Mouse left ventricle proteome at day 1 and week 4 with and without cardiomyocyte Rhot1/2 deletion (rows 1–107 of 1079)

RHOT1 and RHOT2 (also called Miro1 and Miro2) are GTPases of the outer mitochondrial membrane that link mitochondria to microtubule motors and so control mitochondrial movement. Here both genes were deleted selectively in cardiomyocytes from embryonic stages. Left ventricular tissue from knockout and control mice was compared on the first day after birth and at four weeks of age, when heart muscle cells are maturing. Each day-1 sample pooled tissue from three pups.

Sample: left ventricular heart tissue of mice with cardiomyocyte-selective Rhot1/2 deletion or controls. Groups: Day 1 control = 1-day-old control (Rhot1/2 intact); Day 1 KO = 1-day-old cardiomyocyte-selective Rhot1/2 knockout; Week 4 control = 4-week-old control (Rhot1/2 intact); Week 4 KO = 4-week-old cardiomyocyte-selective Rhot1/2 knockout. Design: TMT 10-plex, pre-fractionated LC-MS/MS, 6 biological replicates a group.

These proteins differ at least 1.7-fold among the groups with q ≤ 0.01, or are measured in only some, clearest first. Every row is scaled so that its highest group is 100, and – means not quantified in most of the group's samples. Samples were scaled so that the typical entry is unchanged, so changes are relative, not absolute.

Cox7a1 (Cytochrome c oxidase subunit 7A1, mitochondrial) [P56392]: Day 1 control = 14, Day 1 KO = 12, Week 4 control = 100, Week 4 KO = 86; Ckmt2 (Creatine kinase S-type, mitochondrial) [Q6P8J7]: Day 1 control = 12, Day 1 KO = 12, Week 4 control = 100, Week 4 KO = 96; Trim72 (Tripartite motif-containing protein 72) [Q1XH17]: Day 1 control = 13, Day 1 KO = 14, Week 4 control = 100, Week 4 KO = 90; Tnni3 (Troponin I, cardiac muscle) [P48787]: Day 1 control = 12, Day 1 KO = 12, Week 4 control = 100, Week 4 KO = 95; Decr1 (2,4-dienoyl-CoA reductase [(3E)-enoyl-CoA-producing], mitochondrial) [Q9CQ62]: Day 1 control = 16, Day 1 KO = 16, Week 4 control = 100, Week 4 KO = 96; Tuba4a (Tubulin alpha-4A chain) [P68368]: Day 1 control = 16, Day 1 KO = 17, Week 4 control = 100, Week 4 KO = 99; Tuba8 (Tubulin alpha-8 chain) [Q9JJZ2]: Day 1 control = 12, Day 1 KO = 11, Week 4 control = 98, Week 4 KO = 100; Myh7 (Myosin-7) [Q91Z83]: Day 1 control = 100, Day 1 KO = 77, Week 4 control = 11, Week 4 KO = 10; Myoz2 (Myozenin-2) [Q9JJW5]: Day 1 control = 16, Day 1 KO = 15, Week 4 control = 100, Week 4 KO = 79; Mcm6 (DNA replication licensing factor MCM6) [P97311]: Day 1 control = 100, Day 1 KO = 96, Week 4 control = 10, Week 4 KO = 12; Afp (Alpha-fetoprotein) [P02772]: Day 1 control = 77, Day 1 KO = 100, Week 4 control = 9, Week 4 KO = 10; Etfrf1 (Electron transfer flavoprotein regulatory factor 1) [Q91V16]: Day 1 control = 18, Day 1 KO = 19, Week 4 control = 84, Week 4 KO = 100; Mb (Myoglobin) [P04247]: Day 1 control = 14, Day 1 KO = 13, Week 4 control = 100, Week 4 KO = 88; Cox7c (Cytochrome c oxidase subunit 7C, mitochondrial) [P17665]: Day 1 control = 18, Day 1 KO = 16, Week 4 control = 100, Week 4 KO = 84; Gpd1 (Glycerol-3-phosphate dehydrogenase [NAD(+)], cytoplasmic) [P13707]: Day 1 control = 14, Day 1 KO = 13, Week 4 control = 94, Week 4 KO = 100; Dhrs4 (Dehydrogenase/reductase SDR family member 4) [Q99LB2]: Day 1 control = 23, Day 1 KO = 21, Week 4 control = 100, Week 4 KO = 92; Hhatl (Protein-cysteine N-palmitoyltransferase HHAT-like protein) [Q9D1G3]: Day 1 control = 19, Day 1 KO = 19, Week 4 control = 100, Week 4 KO = 83; Septin6 (Septin-6) [Q9R1T4]: Day 1 control = 100, Day 1 KO = 95, Week 4 control = 19, Week 4 KO = 26; Me3 (NADP-dependent malic enzyme, mitochondrial) [Q8BMF3]: Day 1 control = 22, Day 1 KO = 24, Week 4 control = 100, Week 4 KO = 90; Ces1c (Carboxylesterase 1C) [P23953]: Day 1 control = 16, Day 1 KO = 18, Week 4 control = 100, Week 4 KO = 88; Gpcpd1 (Glycerophosphocholine phosphodiesterase GPCPD1) [Q8C0L9]: Day 1 control = 19, Day 1 KO = 18, Week 4 control = 100, Week 4 KO = 96; Ces1d (Carboxylesterase 1D) [Q8VCT4]: Day 1 control = 12, Day 1 KO = 13, Week 4 control = 100, Week 4 KO = 96; Acadvl (Very long-chain specific acyl-CoA dehydrogenase, mitochondrial) [P50544]: Day 1 control = 21, Day 1 KO = 22, Week 4 control = 100, Week 4 KO = 94; Cpt2 (Carnitine O-palmitoyltransferase 2, mitochondrial) [P52825]: Day 1 control = 22, Day 1 KO = 22, Week 4 control = 100, Week 4 KO = 89; Vcan (Versican core protein) [Q62059]: Day 1 control = 100, Day 1 KO = 94, Week 4 control = 12, Week 4 KO = 17; Hspb8 (Heat shock protein beta-8) [Q9JK92]: Day 1 control = 23, Day 1 KO = 24, Week 4 control = 96, Week 4 KO = 100; Acss1 (Acetyl-coenzyme A synthetase 2-like, mitochondrial) [Q99NB1]: Day 1 control = 18, Day 1 KO = 20, Week 4 control = 100, Week 4 KO = 87.
Acaa2 (3-ketoacyl-CoA thiolase, mitochondrial) [Q8BWT1]: Day 1 control = 25, Day 1 KO = 24, Week 4 control = 100, Week 4 KO = 92; Coq8a (Atypical kinase COQ8A, mitochondrial) [Q60936]: Day 1 control = 21, Day 1 KO = 21, Week 4 control = 92, Week 4 KO = 100; Coq9 (Ubiquinone biosynthesis protein COQ9, mitochondrial) [Q8K1Z0]: Day 1 control = 24, Day 1 KO = 23, Week 4 control = 100, Week 4 KO = 97; Tmem38a (Trimeric intracellular cation channel type A) [Q3TMP8]: Day 1 control = 20, Day 1 KO = 20, Week 4 control = 100, Week 4 KO = 91; Myh6 (Myosin-6) [Q02566]: Day 1 control = 23, Day 1 KO = 23, Week 4 control = 100, Week 4 KO = 99; Hadha (Trifunctional enzyme subunit alpha, mitochondrial) [Q8BMS1]: Day 1 control = 23, Day 1 KO = 22, Week 4 control = 100, Week 4 KO = 98; Cox6b1 (Cytochrome c oxidase subunit 6B1) [P56391]: Day 1 control = 27, Day 1 KO = 23, Week 4 control = 100, Week 4 KO = 82; Etfdh (Electron transfer flavoprotein-ubiquinone oxidoreductase, mitochondrial) [Q921G7]: Day 1 control = 25, Day 1 KO = 24, Week 4 control = 100, Week 4 KO = 100; Acsl1 (Long-chain-fatty-acid--CoA ligase 1) [P41216]: Day 1 control = 22, Day 1 KO = 21, Week 4 control = 100, Week 4 KO = 93; Mcm2 (DNA replication licensing factor MCM2) [P97310]: Day 1 control = 100, Day 1 KO = 88, Week 4 control = 11, Week 4 KO = 13; Ndufs3 (NADH dehydrogenase [ubiquinone] iron-sulfur protein 3, mitochondrial) [Q9DCT2]: Day 1 control = 27, Day 1 KO = 21, Week 4 control = 100, Week 4 KO = 52; Nasp (Nuclear autoantigenic sperm protein) [Q99MD9]: Day 1 control = 100, Day 1 KO = 94, Week 4 control = 24, Week 4 KO = 25; Echdc3 (Enoyl-CoA hydratase domain-containing protein 3, mitochondrial) [Q9D7J9]: Day 1 control = 26, Day 1 KO = 24, Week 4 control = 100, Week 4 KO = 97; Cox5a (Cytochrome c oxidase subunit 5A, mitochondrial) [P12787]: Day 1 control = 27, Day 1 KO = 24, Week 4 control = 100, Week 4 KO = 81; Hadhb (Trifunctional enzyme subunit beta, mitochondrial) [Q99JY0]: Day 1 control = 24, Day 1 KO = 24, Week 4 control = 98, Week 4 KO = 100; Cox5b (Cytochrome c oxidase subunit 5B, mitochondrial) [P19536]: Day 1 control = 30, Day 1 KO = 24, Week 4 control = 100, Week 4 KO = 82; Ndufs8 (NADH dehydrogenase [ubiquinone] iron-sulfur protein 8, mitochondrial) [Q8K3J1]: Day 1 control = 28, Day 1 KO = 22, Week 4 control = 100, Week 4 KO = 57; Ephx2 (Bifunctional epoxide hydrolase 2) [P34914]: Day 1 control = 29, Day 1 KO = 28, Week 4 control = 100, Week 4 KO = 98; Slc25a20 (Mitochondrial carnitine/acylcarnitine carrier protein) [Q9Z2Z6]: Day 1 control = 22, Day 1 KO = 22, Week 4 control = 92, Week 4 KO = 100; A2m (Alpha-2-macroglobulin-P) [Q6GQT1]: Day 1 control = 93, Day 1 KO = 100, Week 4 control = 13, Week 4 KO = 18; Acad10 (Acyl-CoA dehydrogenase family member 10) [Q8K370]: Day 1 control = 21, Day 1 KO = 22, Week 4 control = 83, Week 4 KO = 100; Sod2 (Superoxide dismutase [Mn], mitochondrial) [P09671]: Day 1 control = 20, Day 1 KO = 22, Week 4 control = 100, Week 4 KO = 99; S100a1 (Protein S100-A1) [P56565]: Day 1 control = 20, Day 1 KO = 19, Week 4 control = 62, Week 4 KO = 100; Mtus1 (Microtubule-associated tumor suppressor 1 homolog) [Q5HZI1]: Day 1 control = 10, Day 1 KO = 7, Week 4 control = 100, Week 4 KO = 27; Cmbl (Carboxymethylenebutenolidase homolog) [Q8R1G2]: Day 1 control = 22, Day 1 KO = 24, Week 4 control = 100, Week 4 KO = 83; Gatd3 (Glutamine amidotransferase-like class 1 domain-containing protein 3, mitochondrial) [Q9D172]: Day 1 control = 25, Day 1 KO = 24, Week 4 control = 100, Week 4 KO = 97; Sucla2 (Succinate--CoA ligase [ADP-forming] subunit beta, mitochondrial) [Q9Z2I9]: Day 1 control = 26, Day 1 KO = 26, Week 4 control = 100, Week 4 KO = 95.
Mapt (Microtubule-associated protein tau) [P10637]: Day 1 control = 15, Day 1 KO = 16, Week 4 control = 93, Week 4 KO = 100; Hadh (Hydroxyacyl-coenzyme A dehydrogenase, mitochondrial) [Q61425]: Day 1 control = 25, Day 1 KO = 23, Week 4 control = 100, Week 4 KO = 91; Ndufa6 (NADH dehydrogenase [ubiquinone] 1 alpha subcomplex subunit 6) [Q9CQZ5]: Day 1 control = 29, Day 1 KO = 24, Week 4 control = 100, Week 4 KO = 55; mt-Nd3 (NADH-ubiquinone oxidoreductase chain 3) [P03899]: Day 1 control = 28, Day 1 KO = 21, Week 4 control = 100, Week 4 KO = 58; Rtn2 (Reticulon-2) [O70622]: Day 1 control = 24, Day 1 KO = 23, Week 4 control = 100, Week 4 KO = 81; Ndufv1 (NADH dehydrogenase [ubiquinone] flavoprotein 1, mitochondrial) [Q91YT0]: Day 1 control = 30, Day 1 KO = 25, Week 4 control = 100, Week 4 KO = 62; Tmem65 (Transmembrane protein 65) [Q4VAE3]: Day 1 control = 25, Day 1 KO = 23, Week 4 control = 100, Week 4 KO = 69; Mtco2 (Cytochrome c oxidase subunit 2) [P00405]: Day 1 control = 28, Day 1 KO = 23, Week 4 control = 100, Week 4 KO = 72; Tceal5/Tceal3 (Transcription elongation factor A protein-like 5) [Q8CCT4]: Day 1 control = 100, Day 1 KO = 94, Week 4 control = 15, Week 4 KO = 19; Apoc1 (Apolipoprotein C-I) [P34928]: Day 1 control = 15, Day 1 KO = 14, Week 4 control = 100, Week 4 KO = 82; Cycs (Cytochrome c, somatic) [P62897]: Day 1 control = 24, Day 1 KO = 22, Week 4 control = 100, Week 4 KO = 98; Tcap (Telethonin) [O70548]: Day 1 control = 13, Day 1 KO = 12, Week 4 control = 100, Week 4 KO = 82; Ndufa7 (NADH dehydrogenase [ubiquinone] 1 alpha subcomplex subunit 7) [Q9Z1P6]: Day 1 control = 30, Day 1 KO = 25, Week 4 control = 100, Week 4 KO = 61; Ndufb11 (NADH dehydrogenase [ubiquinone] 1 beta subcomplex subunit 11, mitochondrial) [O09111]: Day 1 control = 32, Day 1 KO = 27, Week 4 control = 100, Week 4 KO = 60; Ndufa5 (NADH dehydrogenase [ubiquinone] 1 alpha subcomplex subunit 5) [Q9CPP6]: Day 1 control = 31, Day 1 KO = 25, Week 4 control = 100, Week 4 KO = 61; Ech1 (Delta(3,5)-Delta(2,4)-dienoyl-CoA isomerase, mitochondrial) [O35459]: Day 1 control = 23, Day 1 KO = 21, Week 4 control = 100, Week 4 KO = 94; Coq7 (NADPH-dependent 3-demethoxyubiquinone 3-hydroxylase, mitochondrial) [P97478]: Day 1 control = 29, Day 1 KO = 25, Week 4 control = 100, Week 4 KO = 92; Ndufb7 (NADH dehydrogenase [ubiquinone] 1 beta subcomplex subunit 7) [Q9CR61]: Day 1 control = 28, Day 1 KO = 23, Week 4 control = 100, Week 4 KO = 63; Atp5mj (ATP synthase F(0) complex subunit j, mitochondrial) [P56379]: Day 1 control = 23, Day 1 KO = 20, Week 4 control = 100, Week 4 KO = 86; Ifi211/Ifi204/Ifi205a/… (Interferon-activable protein 211) [P0DOV1]: Day 1 control = 23, Day 1 KO = 23, Week 4 control = 95, Week 4 KO = 100; Uqcrq (Cytochrome b-c1 complex subunit 8) [Q9CQ69]: Day 1 control = 29, Day 1 KO = 24, Week 4 control = 100, Week 4 KO = 95; Smc2 (Structural maintenance of chromosomes protein 2) [Q8CG48]: Day 1 control = 100, Day 1 KO = 91, Week 4 control = 13, Week 4 KO = 18; Prdx5 (Peroxiredoxin-5, mitochondrial) [P99029]: Day 1 control = 26, Day 1 KO = 26, Week 4 control = 94, Week 4 KO = 100; Etfa (Electron transfer flavoprotein subunit alpha, mitochondrial) [Q99LC5]: Day 1 control = 27, Day 1 KO = 26, Week 4 control = 100, Week 4 KO = 90; Pdhx (Pyruvate dehydrogenase protein X component, mitochondrial) [Q8BKZ9]: Day 1 control = 28, Day 1 KO = 28, Week 4 control = 92, Week 4 KO = 100; Eci2 (Enoyl-CoA delta isomerase 2) [Q9WUR2]: Day 1 control = 29, Day 1 KO = 29, Week 4 control = 100, Week 4 KO = 94; Cdh13 (Cadherin-13) [Q9WTR5]: Day 1 control = 29, Day 1 KO = 29, Week 4 control = 100, Week 4 KO = 88.
Mtnd5 (NADH-ubiquinone oxidoreductase chain 5) [P03921]: Day 1 control = 28, Day 1 KO = 24, Week 4 control = 100, Week 4 KO = 58; Myl4 (Myosin light chain 4) [P09541]: Day 1 control = 91, Day 1 KO = 100, Week 4 control = 16, Week 4 KO = 13; Macrod1 (ADP-ribose glycohydrolase MACROD1) [Q922B1]: Day 1 control = 28, Day 1 KO = 28, Week 4 control = 100, Week 4 KO = 81; Suclg1 (Succinate--CoA ligase [ADP/GDP-forming] subunit alpha, mitochondrial) [Q9WUM5]: Day 1 control = 28, Day 1 KO = 28, Week 4 control = 100, Week 4 KO = 92; Ndufb5 (NADH dehydrogenase [ubiquinone] 1 beta subcomplex subunit 5, mitochondrial) [Q9CQH3]: Day 1 control = 29, Day 1 KO = 25, Week 4 control = 100, Week 4 KO = 61; Mcm4 (DNA replication licensing factor MCM4) [P49717]: Day 1 control = 100, Day 1 KO = 100, Week 4 control = 23, Week 4 KO = 24; Ndufa4 (Cytochrome c oxidase subunit NDUFA4) [Q62425]: Day 1 control = 25, Day 1 KO = 21, Week 4 control = 100, Week 4 KO = 90; Ndufa9 (NADH dehydrogenase [ubiquinone] 1 alpha subcomplex subunit 9, mitochondrial) [Q9DC69]: Day 1 control = 29, Day 1 KO = 26, Week 4 control = 100, Week 4 KO = 61; Rbp1 (Retinol-binding protein 1) [Q00915]: Day 1 control = 86, Day 1 KO = 100, Week 4 control = 23, Week 4 KO = 29; Cox6c (Cytochrome c oxidase subunit 6C) [Q9CPQ1]: Day 1 control = 26, Day 1 KO = 21, Week 4 control = 100, Week 4 KO = 71; Ndufb4 (NADH dehydrogenase [ubiquinone] 1 beta subcomplex subunit 4) [Q9CQC7]: Day 1 control = 31, Day 1 KO = 26, Week 4 control = 100, Week 4 KO = 65; Slc25a22/Slc25a18 (Mitochondrial glutamate carrier 1) [Q9D6M3]: Day 1 control = 23, Day 1 KO = 22, Week 4 control = 96, Week 4 KO = 100; Atp5mk (ATP synthase F(0) complex subunit k, mitochondrial) [Q78IK2]: Day 1 control = 29, Day 1 KO = 27, Week 4 control = 100, Week 4 KO = 78; Eef1a2 (Elongation factor 1-alpha 2) [P62631]: Day 1 control = 30, Day 1 KO = 29, Week 4 control = 100, Week 4 KO = 86; Igf2r (Cation-independent mannose-6-phosphate receptor) [Q07113]: Day 1 control = 87, Day 1 KO = 100, Week 4 control = 23, Week 4 KO = 24; Cox6a2 (Cytochrome c oxidase subunit 6A2, mitochondrial) [P43023]: Day 1 control = 25, Day 1 KO = 20, Week 4 control = 100, Week 4 KO = 77; Slc25a4 (ADP/ATP translocase 1) [P48962]: Day 1 control = 25, Day 1 KO = 24, Week 4 control = 100, Week 4 KO = 97; Ndufs1 (NADH-ubiquinone oxidoreductase 75 kDa subunit, mitochondrial) [Q91VD9]: Day 1 control = 33, Day 1 KO = 28, Week 4 control = 100, Week 4 KO = 62; Cavin4 (Caveolae-associated protein 4) [A2AMM0]: Day 1 control = 29, Day 1 KO = 28, Week 4 control = 100, Week 4 KO = 88; Ndufa2 (NADH dehydrogenase [ubiquinone] 1 alpha subcomplex subunit 2) [Q9CQ75]: Day 1 control = 28, Day 1 KO = 23, Week 4 control = 100, Week 4 KO = 52; Dhrs7c (Dehydrogenase/reductase SDR family member 7C) [Q8CHS7]: Day 1 control = 30, Day 1 KO = 30, Week 4 control = 100, Week 4 KO = 90; Pgam1 (Phosphoglycerate mutase 1) [Q9DBJ1]: Day 1 control = 96, Day 1 KO = 100, Week 4 control = 30, Week 4 KO = 36; Ndufs4 (NADH dehydrogenase [ubiquinone] iron-sulfur protein 4, mitochondrial) [Q9CXZ1]: Day 1 control = 29, Day 1 KO = 26, Week 4 control = 100, Week 4 KO = 64; Eef1a1 (Elongation factor 1-alpha 1) [P10126]: Day 1 control = 100, Day 1 KO = 100, Week 4 control = 21, Week 4 KO = 31; Scp2 (Sterol carrier protein 2) [P32020]: Day 1 control = 32, Day 1 KO = 30, Week 4 control = 99, Week 4 KO = 100; Stmn1 (Stathmin) [P54227]: Day 1 control = 100, Day 1 KO = 86, Week 4 control = 26, Week 4 KO = 26.

Most of the variation separates newborn from four-week-old hearts rather than knockouts from controls. The fetal myosin Myh7, the fetal serum protein Afp and the replication factor Mcm6 peak at day 1. Mitochondrial fatty-acid oxidation, respiratory and energy-transfer proteins (Cpt2, Acadvl, Decr1, Cox7a1, Ckmt2), together with adult cardiac troponin I (Tnni3), are far higher at four weeks.